Epididymal and subcutaneous white adipose tissue proteomes of mice housed at thermoneutrality or in the cold (rows 1–514 of 2056)

Male C57BL/6J mice were housed for three weeks either at 30 °C, where they need little heat production, or at 5 °C, which drives adaptive thermogenesis. Visceral epididymal fat and subcutaneous fat were then compared. The subcutaneous depot was sampled from gluteal, inguinal and dorsolumbar regions. Subcutaneous white fat is known to 'brown' more readily than visceral fat, gaining mitochondria and uncoupling capacity under cold.

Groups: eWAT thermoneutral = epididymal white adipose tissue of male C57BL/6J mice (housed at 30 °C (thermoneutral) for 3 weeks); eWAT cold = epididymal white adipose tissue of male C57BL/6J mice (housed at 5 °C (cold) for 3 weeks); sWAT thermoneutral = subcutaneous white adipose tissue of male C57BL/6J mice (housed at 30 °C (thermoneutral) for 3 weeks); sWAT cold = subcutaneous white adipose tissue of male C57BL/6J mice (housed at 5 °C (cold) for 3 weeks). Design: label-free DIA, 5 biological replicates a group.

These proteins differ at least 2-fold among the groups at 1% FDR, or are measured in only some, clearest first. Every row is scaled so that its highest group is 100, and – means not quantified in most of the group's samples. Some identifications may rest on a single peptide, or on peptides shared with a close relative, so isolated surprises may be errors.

| gene name | eWAT thermoneutral | eWAT cold | sWAT thermoneutral | sWAT cold |
| --- | --- | --- | --- | --- |
| Mpz | <1 | <1 | 100 | 83 |
| Mbp | <1 | – | 76 | 100 |
| Cox7a1 | 1 | 2 | 3 | 100 |
| Phospho1 | 3 | 7 | 4 | 100 |
| Pdk4 | 3 | 12 | 8 | 100 |
| Acot11 | 1 | <1 | 3 | 100 |
| Fabp3 | 5 | 3 | 8 | 100 |
| Cpt1b | – | 1 | 3 | 100 |
| Nefm | – | 4 | 100 | 83 |
| Letmd1 | 7 | 13 | 6 | 100 |
| Ctnnd2 | 5 | 10 | 15 | 100 |
| Acadvl | 8 | 17 | 11 | 100 |
| Acsl5 | 11 | 8 | 9 | 100 |
| Acss1 | 11 | 11 | 23 | 100 |
| Hadhb | 8 | 20 | 12 | 100 |
| Hadha | 9 | 26 | 15 | 100 |
| Slc25a20 | 12 | 27 | 10 | 100 |
| Ucp3 | 9 | 36 | 15 | 100 |
| Acadl | 10 | 27 | 16 | 100 |
| Ccdc71 | 10 | 11 | 100 | 98 |
| Acaa2 | 12 | 17 | 14 | 100 |
| Sucla2 | 13 | 23 | 14 | 100 |
| Impa2 | 12 | 23 | 17 | 100 |
| Npr3 | 100 | 11 | 28 | 6 |
| Aco2 | 12 | 25 | 14 | 100 |
| Gpd2 | 11 | 37 | 13 | 100 |
| Mtres1 | 7 | 37 | 21 | 100 |
| Coq8a | 12 | 22 | 19 | 100 |
| Cnp | 17 | 15 | 100 | 65 |
| Ndufa7 | 10 | 42 | 19 | 100 |
| Aspn | 13 | 14 | 100 | 69 |
| Mpc1 | 10 | 40 | 14 | 100 |
| Ndufa4 | 14 | 35 | 23 | 100 |
| Tubb3 | 10 | 13 | 100 | 77 |
| Cyp51a1 | 28 | 100 | 15 | 67 |
| Idh3a | 15 | 27 | 16 | 100 |
| Suclg1 | 15 | 31 | 18 | 100 |
| Uqcrq | 12 | 34 | 20 | 100 |
| Acsf2 | 16 | 37 | 21 | 100 |
| Ndufa12 | 12 | 40 | 19 | 100 |
| Cachd1 | 100 | 37 | 29 | 13 |
| Col1a2 | 13 | 12 | 96 | 100 |
| Rac2 | 22 | 12 | 100 | 39 |
| Eepd1 | 100 | 40 | 34 | 12 |
| Uqcrc2 | 16 | 38 | 25 | 100 |
| Nifk | 10 | 9 | 91 | 100 |
| Apoo | 14 | 40 | 22 | 100 |
| Etfdh | 19 | 29 | 16 | 100 |
| Mrpl17 | 8 | 57 | 26 | 100 |
| Dync2h1 | 9 | 7 | 92 | 100 |
| Acadm | 22 | 30 | 16 | 100 |
| Col1a1 | 13 | 11 | 100 | 94 |
| Siglec1 | 25 | 19 | 100 | 69 |
| Slc25a42 | 25 | 31 | 15 | 100 |
| Tnfaip8l2 | 38 | 11 | 100 | 50 |
| Phgdh | 100 | 63 | 44 | 17 |
| Ppif | 18 | 28 | 18 | 100 |
| Mtfp1 | 16 | 33 | 17 | 100 |
| Mrpl41 | 10 | 47 | 27 | 100 |
| Cox5b | 15 | 38 | 19 | 100 |
| Ndufs4 | 13 | 48 | 19 | 100 |
| Letm1 | 18 | 38 | 18 | 100 |
| Ogdh | 18 | 27 | 19 | 100 |
| Vwa8 | 24 | 42 | 17 | 100 |
| Cycs | 12 | 40 | 15 | 100 |
| Idh3g | 16 | 26 | 17 | 100 |
| Cadm3 | 20 | 19 | 100 | 85 |
| Cma1 | 22 | 13 | 100 | 55 |
| Cd209b | 16 | 14 | 100 | 55 |
| Msln | 100 | 89 | 19 | 30 |
| Afg1l | 20 | 31 | 19 | 100 |
| Dnaja3 | 14 | 43 | 28 | 100 |
| Mrpl43 | 14 | 54 | 27 | 100 |
| Mrps7 | 14 | 56 | 30 | 100 |
| Dlst | 18 | 34 | 19 | 100 |
| Cmc2 | 16 | 40 | 19 | 100 |
| Ndufs7 | 21 | 44 | 18 | 100 |
| Pdhb | 17 | 41 | 20 | 100 |
| Mrps31 | 11 | 49 | 30 | 100 |
| Chchd1 | 11 | 48 | 25 | 100 |
| Cox6a1 | 16 | 38 | 23 | 100 |
| Dlat | 17 | 44 | 19 | 100 |
| Lias | 11 | 51 | 29 | 100 |
| Ndufa11 | 19 | 40 | 25 | 100 |
| Vat1l | 22 | 20 | 100 | 89 |
| Ndufv3 | 21 | 48 | 17 | 100 |
| Kgd4 | 16 | 36 | 21 | 100 |
| Uqcrfs1 | 20 | 42 | 25 | 100 |
| Cox5a | 15 | 36 | 19 | 100 |
| Ndufa5 | 16 | 44 | 24 | 100 |
| Uqcrh | 15 | 33 | 18 | 100 |
| Ndufb6 | 16 | 48 | 22 | 100 |
| Ptprc | 28 | 15 | 100 | 38 |
| Cryab | 18 | 14 | 100 | 81 |
| Ndufaf4 | 13 | 56 | 28 | 100 |
| Epb41l3 | 24 | 17 | 98 | 100 |
| Cpt2 | 16 | 48 | 22 | 100 |
| Sdhaf1 | 12 | 54 | 38 | 100 |
| Ndufb7 | 21 | 40 | 21 | 100 |
| Cox6b1 | 17 | 34 | 17 | 100 |
| Reep6 | 89 | 100 | 15 | 43 |
| Mmaa | 18 | 50 | 25 | 100 |
| Mcpt4 | 22 | 15 | 100 | 59 |
| Ear1 | 58 | 18 | 100 | 44 |
| Fahd1 | 21 | 32 | 24 | 100 |
| Decr1 | 18 | 42 | 21 | 100 |
| Sdhb | 20 | 38 | 24 | 100 |
| Plin5 | 13 | 25 | 11 | 100 |
| Arhgap22 | 13 | 12 | 100 | 72 |
| Tuba8 | – | 13 | 18 | 100 |
| Mpc2 | 15 | 50 | 16 | 100 |
| Pdhx | 17 | 49 | 18 | 100 |
| Cpa3 | 26 | 17 | 100 | 63 |
| Col6a5/Col6a6 | 93 | 100 | 26 | 13 |
| Ndufv1 | 19 | 43 | 25 | 100 |
| Ikzf3/Ikzf1 | 7 | – | 100 | 67 |
| Ndufb4 | 21 | 44 | 24 | 100 |
| Pdha1 | 18 | 43 | 19 | 100 |
| Ndufa13 | 19 | 52 | 24 | 100 |
| Mrps6 | 15 | 61 | 35 | 100 |
| Ndufb2 | 14 | 51 | 18 | 100 |
| Cs | 19 | 50 | 23 | 100 |
| Col5a1/Col11a1 | 16 | 17 | 100 | 97 |
| Rmdn1 | 25 | 31 | 22 | 100 |
| Tm7sf2 | 43 | 100 | 19 | 49 |
| Acot13 | 17 | 47 | 33 | 100 |
| Ndufb10 | 21 | 46 | 21 | 100 |
| Ndufv2 | 21 | 43 | 21 | 100 |
| Uqcr10 | 21 | 44 | 29 | 100 |
| Lyrm7 | 21 | 48 | 17 | 100 |
| Ndufb5 | 23 | 44 | 23 | 100 |
| Cyc1 | 27 | 48 | 19 | 100 |
| Ndufa2 | 26 | 51 | 22 | 100 |
| Acsf3 | 25 | 40 | 22 | 100 |
| Cox6c | 22 | 49 | 25 | 100 |
| Cox4i1 | 23 | 39 | 24 | 100 |
| Ndufs6 | 26 | 51 | 20 | 100 |
| H2-Ab1 | 41 | 18 | 100 | 27 |
| Cox7c | 20 | 42 | 23 | 100 |
| Taco1 | 21 | 40 | 23 | 100 |
| mt-Co3 | 19 | 50 | 20 | 100 |
| H2-DMa | 25 | 11 | 100 | 28 |
| Ndufb9 | 23 | 43 | 25 | 100 |
| Hadh | 20 | 46 | 25 | 100 |
| Uqcrb | 22 | 46 | 19 | 100 |
| Hk2 | 26 | 43 | 24 | 100 |
| Crat | 24 | 47 | 23 | 100 |
| Mrps34 | 15 | 43 | 25 | 100 |
| Mtco2 | 24 | 39 | 23 | 100 |
| Ndufa8 | 28 | 49 | 24 | 100 |
| Ndufs1 | 29 | 47 | 25 | 100 |
| Gatad1 | 9 | 27 | 15 | 100 |
| Ndufa9 | 23 | 48 | 22 | 100 |
| Acly | 12 | 85 | 22 | 100 |
| Slc25a1 | 17 | 64 | 26 | 100 |
| L1cam | 23 | 31 | 100 | 95 |
| Col5a2 | 23 | 25 | 100 | 96 |
| Fam210a | 23 | 34 | 22 | 100 |
| Pdk2 | 21 | 57 | 21 | 100 |
| Cisd3 | 19 | 36 | 25 | 100 |
| Pnkd | 19 | 30 | 19 | 100 |
| Ndufc2 | 24 | 46 | 23 | 100 |
| Pisd | 37 | 37 | 24 | 100 |
| Sncg | 100 | 17 | 73 | 19 |
| Uqcrc1 | 26 | 39 | 23 | 100 |
| Mcam | 100 | 35 | 41 | 17 |
| Tppp | 40 | 100 | 24 | 40 |
| Fh | 21 | 46 | 29 | 100 |
| Coa5 | 22 | 37 | 17 | 100 |
| Smim20 | 24 | 45 | 30 | 100 |
| Ndufb11 | 25 | 49 | 27 | 100 |
| Ndufa3 | 25 | 38 | 22 | 100 |
| Mrpl58 | 16 | 53 | 27 | 100 |
| Mlycd | 27 | 53 | 24 | 100 |
| Sult1e1 | 100 | 35 | 33 | 13 |
| Aspg | 7 | 9 | – | 100 |
| Ccdc69 | 23 | 82 | 41 | 100 |
| Tasor | 14 | 10 | 20 | 100 |
| Timm8b | 18 | 58 | 18 | 100 |
| Lipt1 | 22 | 46 | 22 | 100 |
| Tfb2m | 20 | 53 | 16 | 100 |
| Ndufs8 | 22 | 47 | 21 | 100 |
| Nnmt | 100 | 42 | 43 | 23 |
| Ndufa10 | 31 | 51 | 24 | 100 |
| Sdhaf2 | 24 | 55 | 21 | 100 |
| Lonp1 | 21 | 58 | 34 | 100 |
| Itgb2 | 38 | 26 | 100 | 54 |
| Timm22 | 24 | 53 | 24 | 100 |
| Timm44 | 18 | 45 | 30 | 100 |
| Cd209d | 23 | 17 | 100 | 78 |
| Gfm1 | 25 | 48 | 25 | 100 |
| Ndufa6 | 18 | 49 | 23 | 100 |
| Dhodh | 12 | 67 | 30 | 100 |
| Etfrf1 | 18 | 61 | 21 | 100 |
| Ndufab1 | 24 | 54 | 20 | 100 |
| Dld | 24 | 47 | 27 | 100 |
| Ndufs2 | 28 | 47 | 25 | 100 |
| Mrpl11 | 18 | 60 | 38 | 100 |
| Zmiz1 | 15 | 24 | 90 | 100 |
| Prg2 | 29 | 12 | 100 | 42 |
| Slc27a2 | 26 | 19 | 11 | 100 |
| Col3a1 | 41 | 25 | 100 | 66 |
| Gsta4/Gsta3 | 71 | 100 | 21 | 39 |
| Gde1 | 48 | 100 | 24 | 76 |
| Chpf | 10 | 13 | 98 | 100 |
| Slc2a1 | 30 | 18 | 100 | 58 |
| Plin2 | 11 | 29 | 12 | 100 |
| Mmp2 | 38 | 22 | 100 | 58 |
| Ndufb1 | 19 | 40 | 24 | 100 |
| Crls1 | – | – | 13 | 100 |
| Gsta3 | 79 | 100 | 22 | 37 |
| Ndufb8 | 24 | 43 | 22 | 100 |
| Guf1 | 24 | 38 | 29 | 100 |
| Sirt3 | 19 | 29 | 17 | 100 |
| Coro1a | 30 | 18 | 100 | 40 |
| Mdh2 | 29 | 47 | 27 | 100 |
| Mcee | 32 | 60 | 23 | 100 |
| Lpgat1 | 100 | 31 | 37 | 21 |
| Cyp2s1 | 87 | 100 | 23 | 18 |
| Atad3a | 21 | 66 | 31 | 100 |
| Timm9 | 21 | 69 | 21 | 100 |
| Sod2 | 28 | 46 | 26 | 100 |
| Pyhin1 | 20 | 16 | 100 | 48 |
| Eln | 100 | 34 | 8 | 6 |
| Sdha | 26 | 39 | 27 | 100 |
| Prx | 7 | 10 | 94 | 100 |
| Kcnab2 | 36 | 23 | 100 | 44 |
| Gpd1 | 24 | 37 | 26 | 100 |
| Ptgis | 100 | 90 | 31 | 24 |
| Thrsp | 18 | 60 | 17 | 100 |
| Clec10a | 36 | 24 | 100 | 91 |
| Acss3 | 38 | 75 | 24 | 100 |
| Gpam | 35 | 81 | 21 | 100 |
| Lcp1 | 38 | 22 | 100 | 46 |
| Mrpl27 | 20 | 83 | 30 | 100 |
| Ndufa1 | 28 | 48 | 31 | 100 |
| H2-Aa | 42 | 23 | 100 | 31 |
| Timm23 | 32 | 54 | 32 | 100 |
| Coasy | 30 | 64 | 26 | 100 |
| Mvd | 34 | 100 | 29 | 71 |
| Sdhd | 23 | 45 | 26 | 100 |
| Coa7 | 35 | 49 | 29 | 100 |
| Bola3 | 37 | 59 | 26 | 100 |
| Pcolce | 37 | 24 | 100 | 64 |
| Lpxn | 33 | 23 | 100 | 55 |
| Mrps5 | 24 | 60 | 30 | 100 |
| Dcn | 30 | 26 | 100 | 85 |
| Il1r2 | 14 | – | 100 | 70 |
| Ndufs3 | 32 | 49 | 28 | 100 |
| Cbr2 | 29 | 41 | 100 | 88 |
| Odad1 | 2 | – | 100 | 47 |
| mt-Nd3 | 22 | 44 | 24 | 100 |
| Ear2 | 47 | 19 | 100 | 41 |
| Myo1g | 35 | 19 | 100 | 48 |
| Cd37 | 22 | 21 | 100 | 53 |
| Cox19 | 22 | 45 | 27 | 100 |
| Ndufb3 | 27 | 46 | 25 | 100 |
| Timm17a | 22 | 33 | 21 | 100 |
| Sfxn5 | 24 | 40 | 25 | 100 |
| Gfm2 | 34 | 60 | 28 | 100 |
| Apba2 | 26 | 28 | 88 | 100 |
| Sdhc | 25 | 46 | 25 | 100 |
| Msrb2 | 38 | 61 | 28 | 100 |
| Mrps12 | 23 | 61 | 32 | 100 |
| Heph | 100 | 52 | 48 | 21 |
| Timmdc1 | 26 | 40 | 32 | 100 |
| Hpgd | 100 | 50 | 37 | 26 |
| Mtco1 | 27 | 47 | 34 | 100 |
| Mcrip2 | 25 | 49 | 20 | 100 |
| Thbd | 100 | 37 | 40 | 23 |
| Comtd1 | 28 | 66 | 35 | 100 |
| Itgb4 | 26 | 32 | 100 | 85 |
| Cox7a2l | 31 | 35 | 29 | 100 |
| Uchl1 | 26 | 31 | 100 | 96 |
| Rdh13 | 28 | 53 | 29 | 100 |
| Abcd3 | 51 | 74 | 29 | 100 |
| Pmpcb/Uqcrc1 | 34 | 49 | 26 | 100 |
| Grpel1 | 35 | 54 | 27 | 100 |
| Tstd3 | 23 | 33 | 21 | 100 |
| Acacb/Acaca | 17 | 86 | 24 | 100 |
| Tkt | 23 | 60 | 31 | 100 |
| Ech1 | 48 | 45 | 27 | 100 |
| Lum | 30 | 27 | 100 | 97 |
| Yars2 | 29 | 47 | 34 | 100 |
| Coq9 | 26 | 47 | 25 | 100 |
| Pfkl | 26 | 36 | 26 | 100 |
| Timm29 | 26 | 63 | 32 | 100 |
| Adrb3 | 100 | 57 | 46 | 25 |
| Oxnad1 | 31 | 42 | 28 | 100 |
| Glrx5 | 30 | 94 | 24 | 100 |
| Mrpl9 | 23 | 68 | 32 | 100 |
| Timm13 | 26 | 64 | 26 | 100 |
| Gmfg | 41 | 22 | 100 | 56 |
| Ptges2 | 30 | 50 | 28 | 100 |
| Rmdn3 | 24 | 62 | 29 | 100 |
| Cd48 | 34 | 28 | 100 | 46 |
| Psat1 | 100 | 100 | 33 | 29 |
| Timm10 | 26 | 63 | 23 | 100 |
| Cox7a2 | 32 | 66 | 25 | 100 |
| Chchd3 | 26 | 50 | 26 | 100 |
| Hspa9 | 32 | 59 | 28 | 100 |
| Tor2a | 100 | 57 | 35 | 26 |
| Adck1 | 27 | 47 | 35 | 100 |
| Ndufaf3 | 31 | 52 | 30 | 100 |
| Slc25a32 | 24 | 29 | 42 | 100 |
| Timm8a1 | 24 | 82 | 22 | 100 |
| Mtif2 | 27 | 60 | 41 | 100 |
| Arl4a | 100 | 46 | 32 | 19 |
| Me1 | 16 | 86 | 22 | 100 |
| Eci1 | 25 | 56 | 30 | 100 |
| Ndufs5 | 25 | 49 | 26 | 100 |
| Oas1a | 33 | 25 | 100 | 53 |
| Isca1 | 24 | 58 | 34 | 100 |
| Acot1/Acot6/Acot5/… | 39 | 39 | 31 | 100 |
| Etfa | 31 | 48 | 30 | 100 |
| Mrps23 | 24 | 62 | 36 | 100 |
| Ogn | 37 | 25 | 100 | 79 |
| Chchd7 | 17 | 41 | 23 | 100 |
| Golm2 | 43 | 22 | 100 | 73 |
| Ptpn6 | 32 | 21 | 100 | 46 |
| Arhgap45 | 29 | 23 | 100 | 41 |
| Neil1 | 22 | 100 | 5 | 91 |
| Txnrd2 | 30 | 50 | 28 | 100 |
| Dpt | 28 | 29 | 95 | 100 |
| Etfb | 33 | 49 | 29 | 100 |
| Slc6a13 | 100 | 42 | 22 | 20 |
| Lrrk2 | – | 19 | 19 | 100 |
| Slc27a1 | 40 | 100 | 30 | 86 |
| Glb1l2 | 100 | 78 | 50 | 22 |
| Mrpl55 | 25 | 69 | 35 | 100 |
| Emilin2 | 26 | 28 | 100 | 82 |
| Prdx3 | 33 | 58 | 29 | 100 |
| Micos13 | 26 | 52 | 36 | 100 |
| Hp | 100 | 18 | 41 | 14 |
| Cox7b | 25 | 42 | 28 | 100 |
| Ift80 | 5 | – | 100 | 85 |
| Sash3 | 22 | 29 | 100 | 58 |
| H2-Eb1 | 52 | 27 | 100 | 36 |
| Cntfr | 81 | 20 | 100 | 51 |
| Cox20 | 32 | 41 | 26 | 100 |
| Slirp | 28 | 60 | 29 | 100 |
| Cox15 | 36 | 38 | 30 | 100 |
| Ddhd2 | 26 | 57 | 27 | 100 |
| Cd180 | 52 | 25 | 100 | 47 |
| Gk | 17 | 15 | 8 | 100 |
| Lrpap1 | 59 | 100 | 27 | 33 |
| Mecr | 29 | 45 | 24 | 100 |
| Mrps24 | 31 | 70 | 25 | 100 |
| Aifm1 | 35 | 62 | 30 | 100 |
| Tktl2 | 25 | 58 | 37 | 100 |
| Lrpprc | 38 | 61 | 33 | 100 |
| Mrps16 | 24 | 64 | 33 | 100 |
| Gap43 | – | 12 | 100 | 96 |
| Gpx8 | 29 | 46 | 69 | 100 |
| Mfap2 | 19 | 26 | 100 | 65 |
| Tfcp2 | 100 | 65 | 27 | 20 |
| Serbp1 | 16 | 58 | 57 | 100 |
| Ahsp | 74 | 100 | 13 | 52 |
| Q91V76 | 42 | 58 | 29 | 100 |
| Apobec2 | 12 | 6 | 100 | 31 |
| Folr2 | 41 | 24 | 100 | 66 |
| Cd9 | 20 | 34 | 99 | 100 |
| Mrpl57 | 17 | 57 | 34 | 100 |
| Cyp2b19/Cyp2b10 | 10 | – | – | 100 |
| Micos10 | 26 | 75 | 38 | 100 |
| Slc25a19 | 26 | 44 | 29 | 100 |
| Uqcc4 | 26 | 34 | 30 | 100 |
| Mtx2 | 38 | 56 | 32 | 100 |
| Mrpl19 | 28 | 57 | 40 | 100 |
| Acss2 | 18 | 83 | 25 | 100 |
| Mup1/Mup2 | 13 | 37 | 28 | 100 |
| Rmnd1 | 33 | 56 | 30 | 100 |
| Nudt7 | 53 | 88 | 28 | 100 |
| Mup2 | 14 | 27 | 28 | 100 |
| Fgf1 | 100 | 95 | 32 | 36 |
| Mup17/Mup1/Mup2 | 13 | 42 | 28 | 100 |
| Cd74 | 51 | 26 | 100 | 39 |
| Abcb8 | 31 | 65 | 30 | 100 |
| Mtch2 | 33 | 75 | 28 | 100 |
| Cadm4 | – | 17 | 100 | 82 |
| Pafah2 | 47 | 51 | 27 | 100 |
| Ttc19 | 40 | 55 | 26 | 100 |
| Tsc22d3 | 100 | 65 | 39 | 28 |
| Immt | 39 | 59 | 32 | 100 |
| Hsdl2 | 41 | 58 | 32 | 100 |
| Fmc1 | 26 | 81 | 40 | 100 |
| Mmab | 21 | 68 | 28 | 100 |
| Abhd3 | 92 | 100 | 28 | 52 |
| Atp2a3/Atp2a1 | 8 | 7 | 100 | 26 |
| Mrpl22 | 30 | 66 | 33 | 100 |
| Krt7 | 86 | 100 | 23 | 18 |
| Mrps18b | 29 | 59 | 34 | 100 |
| Mrc1 | 49 | 28 | 100 | 62 |
| Snca/Sncb | 23 | 97 | 37 | 100 |
| Dmac1 | 31 | 62 | 46 | 100 |
| Slc25a51 | 29 | 42 | 27 | 100 |
| Fcgr2 | 45 | 28 | 100 | 86 |
| Ugdh | 35 | 29 | 100 | 85 |
| Tubb4a | 29 | 33 | 100 | 85 |
| Psmb5 | 69 | 100 | 29 | 69 |
| Pik3ap1 | 31 | 22 | 100 | 52 |
| Acot2 | 37 | 41 | 35 | 100 |
| Q8VE95 | 34 | 53 | 32 | 100 |
| Hspd1 | 33 | 58 | 35 | 100 |
| Mtnd1 | 28 | 48 | 28 | 100 |
| Mrpl34 | 12 | 40 | 32 | 100 |
| Slc46a1 | 14 | 14 | 48 | 100 |
| Slc25a35 | 24 | 43 | 27 | 100 |
| Cd68 | 49 | 31 | 100 | 72 |
| Mtnd5 | 31 | 60 | 29 | 100 |
| Eno1/Eno2/Eno3 | 24 | 37 | 48 | 100 |
| Fth1 | 49 | 36 | 100 | 89 |
| Dhrs7 | 48 | 79 | 31 | 100 |
| Mrps35 | 26 | 66 | 33 | 100 |
| Mrpl12 | 26 | 68 | 26 | 100 |
| Tmem143 | 28 | 64 | 30 | 100 |
| Ppp1r10 | 13 | 55 | 100 | 78 |
| Auh | 24 | 65 | 39 | 100 |
| Mrpl47 | 25 | 53 | 38 | 100 |
| Acaca | 21 | 94 | 26 | 100 |
| Acads | 31 | 44 | 30 | 100 |
| Coa6 | 27 | 59 | 26 | 100 |
| Echdc1 | 27 | 80 | 32 | 100 |
| Atp5po | 23 | 73 | 50 | 100 |
| Mrpl18 | 34 | 58 | 37 | 100 |
| Ldhb | 52 | 38 | 33 | 100 |
| Serhl | 38 | 65 | 28 | 100 |
| Cisd1 | 33 | 66 | 29 | 100 |
| Cd163 | 40 | 28 | 100 | 81 |
| Lpin1 | 35 | 80 | 30 | 100 |
| Pccb | 33 | 64 | 30 | 100 |
| Fdft1 | 28 | 57 | 29 | 100 |
| Mrpl28 | 24 | 71 | 35 | 100 |
| Znf431 | 20 | 40 | 23 | 100 |
| Ptcd2 | 29 | 63 | 33 | 100 |
| Itih5 | 100 | 36 | 44 | 24 |
| Mrpl23 | 22 | 59 | 37 | 100 |
| Tbrg4 | 35 | 63 | 32 | 100 |
| Setd2 | 15 | 9 | 100 | 83 |
| Prrx1 | 29 | 28 | 100 | 85 |
| Ca5b | 64 | 100 | 34 | 75 |
| Samhd1 | 39 | 32 | 100 | 52 |
| Sco2 | 43 | 48 | 29 | 100 |
| Cdkal1 | 33 | 27 | 82 | 100 |
| Ctss | 54 | 30 | 100 | 52 |
| Pam16 | 27 | 68 | 43 | 100 |
| Irf5 | 61 | 21 | 100 | 41 |
| H6pd | 100 | 51 | 39 | 31 |
| Lgals7 | 100 | 96 | 19 | 18 |
| Lrrn4 | 100 | 82 | 28 | 21 |
| Mtnd4 | 26 | 58 | 28 | 100 |
| Fasn | 22 | 87 | 29 | 100 |
| S100a4 | 41 | 26 | 100 | 64 |
| Cyp2e1 | 98 | 100 | 25 | 29 |
| Lama4 | 100 | 45 | 52 | 26 |
| Mrps10 | 32 | 55 | 38 | 100 |
| Tmem186 | 33 | 54 | 30 | 100 |
| Epx | 58 | 15 | 100 | 47 |
| Gatd3 | 32 | 54 | 40 | 100 |
| Col15a1 | 100 | 44 | 52 | 29 |
| Pdk1 | 29 | 76 | 43 | 100 |
| Timm10b | 28 | 69 | 29 | 100 |
| Mrpl38 | 31 | 62 | 34 | 100 |
| Ecsit | 33 | 66 | 39 | 100 |
| Uqcc1 | 30 | 23 | 61 | 100 |
| Gpm6a | 100 | 100 | 39 | 34 |
| Pld4 | 58 | 31 | 100 | 52 |
| Mrpl24 | 28 | 72 | 39 | 100 |
| Psph | 26 | 99 | 35 | 100 |
| Cox17 | 27 | 45 | 16 | 100 |
| Gatb | 28 | 57 | 40 | 100 |
| Mrpl40 | 27 | 56 | 34 | 100 |
| Col11a1 | 18 | 30 | 100 | 100 |
| Isoc2b | 28 | 57 | 36 | 100 |
| Pcca | 39 | 65 | 31 | 100 |
| Mrpl15 | 30 | 77 | 27 | 100 |
| Rdh11 | 46 | 100 | 31 | 83 |
| Mrpl3 | 33 | 66 | 37 | 100 |
| Agpat2 | 31 | 75 | 26 | 100 |
| Dixdc1 | – | 20 | 16 | 100 |
| Znf706 | 19 | 71 | 100 | 86 |
| Mrps17 | 34 | 65 | 33 | 100 |
| Tubb2b | 35 | 29 | 100 | 66 |
| Mto1 | 30 | 61 | 32 | 100 |
| Atp2b4 | 100 | 69 | 48 | 30 |
| H2-DMb1 | 50 | 23 | 100 | 26 |
| Mrpl37 | 36 | 68 | 35 | 100 |
| Mogat1 | 100 | 80 | 29 | 46 |
| C1ql1/Fbxl19 | 24 | 30 | 100 | 86 |
| Rps19 | 21 | 66 | 68 | 100 |
| Tenm4 | 100 | 47 | 48 | 30 |
| Rtn4ip1 | 32 | 61 | 32 | 100 |
| Agpat3 | 50 | 57 | 33 | 100 |
| Ndufaf1 | 39 | 59 | 35 | 100 |
| Anxa9 | 100 | 84 | 15 | – |
| Mrpl14 | 29 | 74 | 34 | 100 |
| Dennd2d | 100 | 87 | 53 | 33 |
| mt-Nd2 | 34 | 52 | 30 | 100 |
| Acsm3 | 29 | 100 | 29 | 69 |
| Mrps22 | 41 | 58 | 35 | 100 |
| Acat1 | 36 | 55 | 36 | 100 |
| Mrpl2 | 32 | 68 | 28 | 100 |
| Grsf1 | 46 | 61 | 36 | 100 |
| Pex11a | 53 | 100 | 25 | 64 |
| Spg7 | 40 | 65 | 38 | 100 |
| Pllp | 25 | 18 | 100 | 59 |
| Opa1 | 44 | 57 | 37 | 100 |
| Steap4 | 100 | 54 | 61 | 30 |
| Slc22a3 | 100 | 45 | 46 | 26 |
| Slc25a44 | 32 | 61 | 29 | 100 |
| Mrps27 | 44 | 64 | 37 | 100 |
| Rps6ka3 | 100 | 51 | 65 | 36 |
| Enpep | 100 | 75 | 41 | 33 |
| Tsc22d1 | 100 | 66 | 29 | 29 |

Proteins of mitochondrial fatty acid uptake and oxidation and brown-fat markers, including Cox7a1, Acot11, Cpt1b, Ucp3 and Pdk4, peak in cold-exposed subcutaneous fat, consistent with stronger browning of this depot than of epididymal fat. The lipolysis inhibitor Npr3 is highest in thermoneutral epididymal fat and lowest in cold subcutaneous fat. Myelin and neurofilament proteins (Mpz, Mbp, Nefm) are found mainly in subcutaneous fat and at very low levels or not detected in epididymal fat, which most likely reflects peripheral nerves within the subcutaneous depot rather than adipocytes.